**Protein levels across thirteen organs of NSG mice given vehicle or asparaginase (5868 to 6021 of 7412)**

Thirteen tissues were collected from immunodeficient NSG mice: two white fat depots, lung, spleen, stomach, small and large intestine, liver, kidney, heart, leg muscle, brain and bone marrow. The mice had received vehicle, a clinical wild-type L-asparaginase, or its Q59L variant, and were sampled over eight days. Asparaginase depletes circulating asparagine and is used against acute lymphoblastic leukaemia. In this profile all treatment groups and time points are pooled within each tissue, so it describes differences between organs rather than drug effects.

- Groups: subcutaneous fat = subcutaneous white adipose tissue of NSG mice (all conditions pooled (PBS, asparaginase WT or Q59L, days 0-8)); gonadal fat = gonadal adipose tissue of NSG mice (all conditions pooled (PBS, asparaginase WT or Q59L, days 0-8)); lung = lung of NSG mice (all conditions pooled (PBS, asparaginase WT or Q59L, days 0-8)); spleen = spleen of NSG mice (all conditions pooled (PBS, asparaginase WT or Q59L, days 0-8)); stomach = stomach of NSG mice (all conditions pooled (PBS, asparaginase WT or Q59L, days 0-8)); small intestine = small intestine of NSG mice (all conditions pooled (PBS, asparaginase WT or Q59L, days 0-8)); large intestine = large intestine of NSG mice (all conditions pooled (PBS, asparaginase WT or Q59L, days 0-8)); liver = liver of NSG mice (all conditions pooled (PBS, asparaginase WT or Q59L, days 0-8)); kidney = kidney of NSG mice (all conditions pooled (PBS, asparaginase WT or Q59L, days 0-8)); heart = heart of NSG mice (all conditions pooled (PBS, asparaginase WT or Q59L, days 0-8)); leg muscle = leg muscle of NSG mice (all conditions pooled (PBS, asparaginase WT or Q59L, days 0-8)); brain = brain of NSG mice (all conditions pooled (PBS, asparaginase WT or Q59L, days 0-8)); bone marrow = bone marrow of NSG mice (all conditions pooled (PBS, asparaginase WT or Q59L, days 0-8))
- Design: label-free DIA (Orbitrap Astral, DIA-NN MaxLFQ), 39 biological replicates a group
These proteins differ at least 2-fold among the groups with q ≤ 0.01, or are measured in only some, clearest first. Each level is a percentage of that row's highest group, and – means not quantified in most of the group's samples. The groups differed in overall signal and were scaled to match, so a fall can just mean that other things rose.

gene	protein id	name	subcutaneous fat	gonadal fat	lung	spleen	stomach	small intestine	large intestine	liver	kidney	heart	leg muscle	brain	bone marrow
Abcg5	Q99PE8	ATP-binding cassette sub-family G member 5	–	–	–	–	–	100	–	23	–	–	–	–	–
Crkl	P47941	Crk-like protein	60	52	65	54	43	50	55	89	70	74	100	81	62
Poglut2	Q9JHP7	Protein O-glucosyltransferase 2	51	55	53	66	43	–	52	–	–	85	–	–	100
Larp7	Q05CL8	La-related protein 7	52	66	69	89	55	100	89	66	54	58	43	54	98
Nde1	Q9CZA6	Nuclear distribution protein nudE homolog 1	39	–	43	38	37	–	39	–	–	91	100	45	46
Ssh3	Q8K330	Protein phosphatase Slingshot homolog 3	51	53	84	77	100	65	99	50	50	–	–	43	51
Prrx1	P63013	Paired mesoderm homeobox protein 1	100	30	–	–	–	–	–	–	–	–	–	–	–
Dgat2	Q9DCV3	Diacylglycerol O-acyltransferase 2	100	100	–	–	75	–	–	33	–	–	–	–	–
Nudt16l1	Q8VHN8	Tudor-interacting repair regulator protein	58	58	65	87	70	–	61	52	43	–	–	56	100
Mlx	O08609	Max-like protein X	44	48	–	–	–	100	30	81	63	–	–	–	–
Efnb1	P52795	Ephrin-B1	43	51	73	50	–	100	81	–	–	–	–	52	–
Dpp3	Q99KK7	Dipeptidyl peptidase 3	56	61	48	88	64	43	75	86	63	54	62	62	100
Gse1	Q3U3C9	Genetic suppressor element 1	–	–	32	96	44	–	49	51	56	–	–	40	100
Cog4	Q8R1U1	Conserved oligomeric Golgi complex subunit 4	53	52	70	63	84	96	100	56	48	43	–	44	56
Psmb1	O09061	Proteasome subunit beta type-1	67	69	62	43	50	100	55	56	50	67	70	53	45
Nxf1	Q99JX7	Nuclear RNA export factor 1	51	43	71	90	69	70	63	58	54	45	64	57	100
Vti1b	O88384	Vesicle transport through interaction with t-SNAREs homolog 1B	98	100	51	85	63	51	50	53	48	43	–	89	81
Usp24	B1AY13	Ubiquitin carboxyl-terminal hydrolase 24	48	45	73	93	67	62	43	58	67	58	–	83	100
Rbm5	Q91YE7	RNA-binding protein 5	47	43	52	82	51	100	59	63	49	–	–	47	81
Uri1	Q3TLD5	Unconventional prefoldin RPB5 interactor	62	62	38	38	46	73	62	100	71	–	–	39	–
Ciao3	Q7TMW6	Cytosolic iron-sulfur assembly component 3	50	67	–	63	45	100	46	73	85	86	62	43	71
Zbtb8os	Q505B7	Protein archease	84	81	48	77	70	93	66	62	69	53	100	43	69
Hira	Q61666	Protein HIRA	–	–	–	85	58	–	52	–	–	–	–	30	100
Erlec1	Q8VEH8	Endoplasmic reticulum lectin 1	77	100	43	–	53	94	69	57	71	–	–	72	–
Mfsd8	Q8BH31	Major facilitator superfamily domain-containing protein 8	81	100	–	48	40	–	–	–	–	–	–	–	–
Rcbtb1	Q6NXM2	RCC1 and BTB domain-containing protein 1	–	32	33	40	46	100	54	–	–	–	–	57	–
Xpot	Q9CRT8	Exportin-T	52	43	66	96	74	87	49	53	57	–	–	66	100
Tgfbr2	Q62312	TGF-beta receptor type-2	63	45	100	55	43	–	46	–	–	–	–	–	48
Dguok	Q9QX60	Deoxyguanosine kinase, mitochondrial	65	59	46	71	59	–	55	100	44	64	43	47	45
Ranbp1	P34022	Ran-specific GTPase-activating protein	72	78	67	63	57	43	87	100	83	87	53	71	79
Slc30a6	Q8BJM5	Zinc transporter 6	80	69	100	61	56	45	79	30	52	–	–	30	56
Dusp22	Q99N11	Dual specificity protein phosphatase 22	58	55	44	44	100	–	–	–	69	–	–	26	–
Dus3l	Q91XI1	tRNA-dihydrouridine(47) synthase [NAD(P)(+)]-like	49	49	78	96	70	95	100	51	61	43	–	88	91
Abce1	P61222	ATP-binding cassette sub-family E member 1	50	57	49	89	72	68	61	83	45	51	98	43	100
Bag5	Q8CI32	BAG family molecular chaperone regulator 5	77	70	80	50	44	68	49	62	48	71	63	100	43
Rasa4	Q6PFQ7	Ras GTPase-activating protein 4	56	43	43	100	46	–	53	–	–	–	–	–	68
Nradd	Q8CJ26	Death domain-containing membrane protein NRADD	–	40	100	–	92	–	56	–	–	–	–	–	–
Tom1l1	Q923U0	TOM1-like protein 1	43	46	64	76	50	100	54	58	46	74	–	46	64
Arhgap29	Q8CGF1	Rho GTPase-activating protein 29	58	67	96	50	42	–	34	68	53	41	–	100	51
Wdr18	Q4VBE8	WD repeat-containing protein 18	67	69	78	93	98	100	84	53	44	–	–	72	93
Med14	A2ABV5	Mediator of RNA polymerase II transcription subunit 14	–	–	64	84	45	100	49	–	–	–	–	30	83
Rft1	Q8C3B8	Man(5)GlcNAc(2)-PP-dolichol translocation protein RFT1	100	94	80	51	61	–	50	74	79	–	–	39	40
Vps4b	P46467	Vacuolar protein sorting-associated protein 4B	67	66	86	100	90	76	94	66	61	44	50	52	86
Kpna6	O35345	Importin subunit alpha-7	70	79	76	85	65	61	68	44	61	57	91	100	80
Usp8	Q80U87	Ubiquitin carboxyl-terminal hydrolase 8	60	64	74	83	59	61	56	44	80	58	–	100	71
Upb1	Q8VC97	Beta-ureidopropionase	–	–	–	–	–	–	–	100	44	–	–	–	–
Gp1bb	P56400	Platelet glycoprotein Ib beta chain	–	–	42	100	–	–	–	–	–	–	–	–	93
Inppl1	Q6P549	Phosphatidylinositol 3,4,5-trisphosphate 5-phosphatase 2	63	68	62	65	73	44	51	50	51	68	100	47	47
Sin3a	Q60520	Paired amphipathic helix protein Sin3a	44	45	68	93	54	65	63	59	62	–	–	51	100
Ube4b	Q9ES00	Ubiquitin conjugation factor E4 B	46	44	85	87	69	77	50	50	44	–	–	100	95
Clcc1	Q99LI2	Chloride channel CLIC-like protein 1	50	55	53	69	65	100	48	91	67	40	–	42	49
Smarca2	Q6DIC0	SWI/SNF-related matrix-associated actin-dependent regulator of chromatin subfamily A member 2	68	61	94	79	51	66	44	72	100	–	–	81	61
Pitpnm3	Q3UHE1	Membrane-associated phosphatidylinositol transfer protein 3	–	–	21	–	–	–	33	–	–	–	–	100	–
Gnl2	Q99LH1	Nucleolar GTP-binding protein 2	44	43	62	98	56	83	58	49	80	–	–	–	100
Gigyf1	Q99MR1	GRB10-interacting GYF protein 1	59	59	60	60	50	44	55	93	100	79	–	76	50
Puf60	Q3UEB3	Poly(U)-binding-splicing factor PUF60	67	66	57	85	71	100	88	78	85	57	44	81	94
Heatr3	Q8BQM4	HEAT repeat-containing protein 3	47	46	44	92	48	–	44	70	–	–	–	44	100
Nudt21	Q9CQF3	Cleavage and polyadenylation specificity factor subunit 5	48	47	55	78	53	100	82	57	46	44	44	74	77
Tlcd4	Q8CGF5	TLC domain-containing protein 4	–	–	–	54	34	–	–	100	–	–	–	72	38
Magohb	Q9CQL1	Protein mago nashi homolog 2	58	49	51	87	60	64	97	54	54	44	66	54	100
Cux1	P53564	Homeobox protein cut-like 1	58	54	76	60	81	100	95	57	87	43	–	57	62
Gtf3c4	Q8BMQ2	General transcription factor 3C polypeptide 4	47	50	62	69	62	100	63	44	47	–	–	48	75
Ppil3	Q9D6L8	Peptidyl-prolyl cis-trans isomerase-like 3	53	60	44	49	44	100	56	49	50	47	48	53	59
Arhgap30	Q640N3	Rho GTPase-activating protein 30	53	34	67	88	–	–	–	–	–	–	–	–	100
Arhgef11	Q68FM7	Rho guanine nucleotide exchange factor 11	49	49	100	59	61	54	63	49	72	–	–	98	44
Bola2	Q8BGS2	BolA-like protein 2	69	72	48	52	66	44	68	100	83	84	96	94	73
Rnf113a2	Q14B01	Ring finger protein 113A2	55	54	35	70	72	–	92	83	100	53	97	66	82
Wdr33	Q8K4P0	pre-mRNA 3' end processing protein WDR33	46	47	56	63	50	100	72	64	78	59	–	44	69
Tmppe	D3Z286	Transmembrane protein with metallophosphoesterase domain	33	40	57	60	48	100	38	–	45	–	–	74	61
Rarres2	Q9DD06	Retinoic acid receptor responder protein 2	73	91	100	97	38	–	34	–	47	–	–	–	–
Pdcd2	P46718	Programmed cell death protein 2	–	–	–	53	49	–	38	88	–	–	100	33	46
Dpp9	Q8BVG4	Dipeptidyl peptidase 9	47	48	54	52	63	60	56	79	44	82	100	61	59
Rhot2	Q8JZN7	Mitochondrial Rho GTPase 2	44	45	48	56	100	91	67	45	81	80	–	68	56
Ifih1	Q8R5F7	Interferon-induced helicase C domain-containing protein 1	51	44	64	77	46	100	70	44	–	–	–	–	67
Prpf6	Q91YR7	Pre-mRNA-processing factor 6	50	44	69	95	89	83	75	73	57	49	60	53	100
Fgd2	Q8BY35	FYVE, RhoGEF and PH domain-containing protein 2	44	–	–	100	–	–	–	–	–	–	–	22	44
Ppp1r8	Q8R3G1	Nuclear inhibitor of protein phosphatase 1	65	61	62	96	44	86	75	63	61	46	53	60	100
Q3UE31	Q3UE31	Uncharacterized protein KIAA0930 homolog	30	35	42	69	54	–	30	–	–	–	–	100	64
St3gal3	P97325	CMP-N-acetylneuraminate-beta-1,4-galactoside alpha-2,3-sialyltransferase	–	–	–	–	–	–	100	53	–	–	–	21	–
Nup62	Q63850	Nuclear pore glycoprotein p62	87	77	53	44	66	77	95	75	100	71	72	51	50
Trrap	Q80YV3	Transformation/transcription domain-associated protein	52	46	63	93	49	–	43	–	–	–	–	52	100
Txlnb	Q8VBT1	Beta-taxilin	–	–	–	–	–	–	–	–	–	100	44	–	–
Supt5h	O55201	Transcription elongation factor SPT5	64	65	69	86	64	95	78	96	71	44	66	57	100
Znf638	Q61464	Zinc finger protein 638	44	46	72	59	57	76	58	81	75	51	100	80	50
Aars1	Q8BGQ7	Alanine--tRNA ligase, cytoplasmic	45	58	59	94	67	57	65	100	57	44	75	100	100
Ints7	Q7TQK1	Integrator complex subunit 7	72	62	58	99	70	–	62	–	–	–	–	34	100
Edc4	Q3UJB9	Enhancer of mRNA-decapping protein 4	63	59	88	98	88	92	82	72	62	44	51	76	100
Rexo4	Q6PAQ4	RNA exonuclease 4	42	48	55	67	54	83	53	100	51	–	–	38	89
Sec16b	Q91XT4	Protein transport protein Sec16B	–	–	73	84	46	75	44	100	–	–	–	–	–
Sf3a3	Q9D554	Splicing factor 3A subunit 3	74	68	69	76	82	72	100	78	64	44	47	67	94
Arhgef5	E9Q7D5	Rho guanine nucleotide exchange factor 5	–	30	49	44	58	100	71	44	98	–	–	–	–
Plpp6	Q9D4F2	Polyisoprenoid diphosphate/phosphate phosphohydrolase PLPP6	47	59	43	30	57	35	51	–	–	–	–	100	–
Prkcq	Q02111	Protein kinase C theta type	–	–	51	74	–	–	–	–	–	–	100	44	69
Map4k3	Q99JP0	Mitogen-activated protein kinase kinase kinase kinase 3	–	35	69	38	47	–	41	36	57	–	–	100	–
Mat2b	Q99LB6	Methionine adenosyltransferase 2 subunit beta	75	66	70	70	56	64	79	44	67	63	100	80	78
Ubl4a	P21126	Ubiquitin-like protein 4A	67	68	79	48	44	–	51	73	49	83	60	100	49
Leo1	Q5XJE5	RNA polymerase-associated protein LEO1	32	38	34	52	49	100	51	66	58	38	–	46	56
Tmem30b	Q8BHG3	Cell cycle control protein 50B	–	–	–	–	57	–	100	33	–	–	–	–	–
Crybg1	A0A0G2JG52	Crystallin beta-gamma domain containing 1	46	43	–	30	100	79	91	82	41	–	–	–	–
Heatr1	G3X9B1	HEAT repeat-containing protein 1	66	54	66	92	100	100	80	82	63	–	–	44	84
Pi4k2a	Q2TBE6	Phosphatidylinositol 4-kinase type 2-alpha	66	61	76	59	69	48	43	57	46	50	–	100	57
Nudt14	Q9D142	Uridine diphosphate glucose pyrophosphatase NUDT14	47	59	66	62	58	–	83	80	84	100	70	44	51
Sowahc	Q8C0J6	Ankyrin repeat domain-containing protein SOWAHC	88	90	78	74	77	73	99	69	48	–	–	39	100
Dusp15	Q8R4V2	Dual specificity protein phosphatase 15	24	–	–	–	–	–	–	–	–	–	–	100	–
Gar1	Q9CY66	H/ACA ribonucleoprotein complex subunit 1	70	72	100	46	78	–	89	84	44	68	49	57	63
Nagk	Q9QZ08	N-acetyl-D-glucosamine kinase	73	89	63	100	52	44	67	58	73	95	60	78	71
Qtrt1	Q9JMA2	Queuine tRNA-ribosyltransferase catalytic subunit 1	38	49	–	77	65	–	100	–	–	53	–	70	62
Ccdc186	Q8C9S4	Coiled-coil domain-containing protein 186	53	54	55	52	64	94	84	71	100	44	–	52	62
Ccdc88b	Q4QRL3	Coiled-coil domain-containing protein 88B	–	–	36	62	–	–	–	–	–	–	–	–	100
Eif2s3x	Q9Z0N1	Eukaryotic translation initiation factor 2 subunit 3, X-linked	62	64	60	77	76	48	69	69	51	44	63	45	100
Armh3	Q6PD19	Armadillo-like helical domain-containing protein 3	56	58	87	46	63	–	65	46	–	93	–	100	42
Tbc1d17	Q8BYH7	TBC1 domain family member 17	68	66	74	76	55	–	44	63	47	–	71	100	76
Hbs1l	Q69ZS7	HBS1-like protein	46	44	54	55	49	52	48	98	56	58	100	50	60
Uevld	Q3U1V6	Ubiquitin-conjugating enzyme E2 variant 3	76	68	72	51	79	100	67	44	52	–	–	79	62
Dkc1	Q9ESX5	H/ACA ribonucleoprotein complex subunit DKC1	65	64	61	57	70	98	100	74	51	46	44	45	75
Atp11b	Q6DFW5	Phospholipid-transporting ATPase IF	61	47	90	55	100	68	90	43	65	–	–	50	72
Parl	Q5XJY4	Presenilin-associated rhomboid-like protein, mitochondrial	45	39	–	48	55	–	53	57	44	100	–	54	47
Itsn2	Q9Z0R6	Intersectin-2	60	54	91	78	59	60	49	58	100	45	–	70	69
Sugp1	Q8CH02	SURP and G-patch domain-containing protein 1	42	52	49	56	52	77	67	100	90	54	69	59	57
Ilvbl	Q8BU33	2-hydroxyacyl-CoA lyase 2	76	83	100	49	65	49	69	54	57	67	–	62	45
Cops7b	Q8BV13	COP9 signalosome complex subunit 7b	49	53	89	86	68	83	75	58	59	40	–	98	100
Pik3c2a	Q61194	Phosphatidylinositol 4-phosphate 3-kinase C2 domain-containing subunit alpha	58	40	85	57	68	57	50	62	100	–	–	39	53
Shroom1	Q5SX79	Protein Shroom1	–	–	–	–	58	–	–	100	–	–	–	30	–
Cebpz	P53569	CCAAT/enhancer-binding protein zeta	–	40	51	67	53	100	48	75	–	–	–	27	64
Mical2	Q8BML1	[F-actin]-monooxygenase MICAL2	–	35	100	63	84	72	74	–	–	–	–	37	–
Mrpl55	Q9CZ83	Large ribosomal subunit protein mL55	–	69	–	45	48	100	67	82	88	–	–	–	–
Dhx38	Q80X98	Pre-mRNA-splicing factor ATP-dependent RNA helicase PRP16	52	45	63	72	60	88	53	69	48	–	–	45	100
Tsen34	Q8BMZ5	tRNA-splicing endonuclease subunit Sen34	93	100	–	43	35	–	46	32	–	–	–	–	65
Irf9	Q61179	Interferon regulatory factor 9	61	48	52	89	–	71	45	51	–	–	–	–	100
Chat	Q03059	Choline O-acetyltransferase	–	–	–	–	–	–	26	–	–	–	–	100	–
Tars2	Q3UQ84	Threonine--tRNA ligase, mitochondrial	57	57	45	82	73	58	66	69	55	100	53	78	80
Fam177a1	Q8BR63	Protein FAM177A1	82	86	78	–	38	34	53	–	–	–	–	100	–
Gbf1	Q6DFZ1	Golgi-specific brefeldin A-resistance guanine nucleotide exchange factor 1	50	56	77	74	90	100	73	100	58	37	–	74	77
Mettl13	Q91YR5	eEF1A lysine and N-terminal methyltransferase	45	48	61	87	65	53	55	74	46	–	77	67	100
A4gnt	Q14BT6	Alpha-1,4-N-acetylglucosaminyltransferase	–	–	–	41	47	–	31	100	60	–	–	–	36
Golga3	P55937	Golgin subfamily A member 3	59	56	45	51	55	70	98	88	72	100	79	49	52
Prpsap1	Q9D0M1	Phosphoribosyl pyrophosphate synthase-associated protein 1	46	52	74	74	62	61	100	68	61	45	56	97	54
Wdfy2	Q8BUB4	WD repeat and FYVE domain-containing protein 2	100	73	40	86	–	–	–	–	55	–	–	46	57
Afg3l1	Q920A7	Mitochondrial inner membrane m-AAA protease component AFG3L1	65	63	51	60	82	–	57	81	97	100	70	45	59
Pelo	Q80X73	Protein pelota homolog	45	45	67	83	63	–	49	86	50	66	100	65	88
Cc2d1b	Q8BRN9	Coiled-coil and C2 domain-containing protein 1B	100	98	91	77	94	66	84	46	70	45	96	57	79
Pfkfb4	Q6DTY7	6-phosphofructo-2-kinase/fructose-2,6-bisphosphatase 4	–	–	57	42	37	81	54	–	–	–	–	36	100
Mgrn1	Q9D074	E3 ubiquitin-protein ligase MGRN1	–	50	42	32	43	37	41	40	54	–	–	100	–
Pus10	Q9D3U0	tRNA pseudouridine synthase Pus10	53	61	45	100	56	63	62	60	59	–	–	–	99
Pld2	P97813	Phospholipase D2	50	53	82	49	65	–	32	–	–	–	–	100	–
Galnt6	Q8C7U7	Polypeptide N-acetylgalactosaminyltransferase 6	–	–	–	–	44	63	100	–	–	–	–	–	–
Lyrm1	Q9CQB7	LYR motif-containing protein 1	–	–	–	–	–	–	–	–	43	100	–	86	–
Uchl5	Q9WUP7	Ubiquitin carboxyl-terminal hydrolase isozyme L5	49	62	52	96	60	84	57	58	58	45	52	76	100
Nub1	P54729	NEDD8 ultimate buster 1	59	59	81	100	55	71	50	52	49	–	–	41	72
Fam91a1	Q3UVG3	Protein FAM91A1	74	79	100	53	92	59	57	65	72	–	–	67	45
Strap	Q9Z1Z2	Serine-threonine kinase receptor-associated protein	59	60	45	58	60	64	65	54	61	58	100	84	65
Nploc4	P60670	Nuclear protein localization protein 4 homolog	68	74	52	54	49	59	45	64	46	53	100	50	65
Tlr3	Q99MB1	Toll-like receptor 3	83	65	88	100	45	75	74	54	–	–	–	–	–
Psma6	Q9QUM9	Proteasome subunit alpha type-6	96	100	47	62	53	62	72	82	45	83	92	71	76